Title: Metabolite levels in Plasmodium falciparum 3D7 trophozoite-infected red blood cells after brief ZY19489 or atovaquone treatment

Red blood cells infected with trophozoite-stage Plasmodium falciparum 3D7, a chloroquine-sensitive laboratory strain, were magnetically purified and exposed for 2.5 hours to ten times the IC50 of ZY19489, a triaminopyrimidine antimalarial in clinical development, or of atovaquone, or left untreated. Atovaquone inhibits the parasite's mitochondrial cytochrome bc1 complex. The parasite needs that complex to reoxidise ubiquinone for dihydroorotate dehydrogenase, a step in its essential de novo pyrimidine synthesis, so atovaquone serves as a reference for a known metabolic block. Extracts were profiled by targeted LC-MS in negative ion mode.

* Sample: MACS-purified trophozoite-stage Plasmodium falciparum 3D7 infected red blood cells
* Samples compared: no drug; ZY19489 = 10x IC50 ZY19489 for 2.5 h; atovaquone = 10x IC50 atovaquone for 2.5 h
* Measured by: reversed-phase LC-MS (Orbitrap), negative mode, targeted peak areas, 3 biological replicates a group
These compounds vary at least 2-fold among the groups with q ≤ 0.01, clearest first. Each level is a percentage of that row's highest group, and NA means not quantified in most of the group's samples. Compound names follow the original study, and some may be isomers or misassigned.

compound	no drug	ZY19489	atovaquone
N-Carbamoylaspartic acid	4	3	100
Dihydroorotic acid	3	2	100
Pro-Val-Asn-Phe	100	21	76
Asp-Leu-His	100	22	82
His-Val-Asp-Asp	100	17	80
Val-Asp-Pro-Val-Asn-Phe	100	12	84
Ile-Asp-Ser	100	14	99
Asp-Leu-Ser	100	34	83
dUMP	17	71	100
Cystine	22	100	41
myo-Inositol	26	79	100
UTP	100	88	45
Glutathione	100	29	75
Pro-Glu-Glu-Lys	100	41	76

Atovaquone produced the expected pile-up of N-carbamoylaspartate and dihydroorotate, the intermediates just upstream of dihydroorotate dehydrogenase. ZY19489 lowered a set of short peptides such as Val-Asp-Pro-Val-Asn-Phe and Pro-Val-Asn-Phe, which match haemoglobin alpha-chain sequence and arise from digestion of host haemoglobin in the parasite's food vacuole; the peptides fell less under atovaquone. Because whole infected red cells were extracted, host erythrocyte metabolites contribute to every measurement.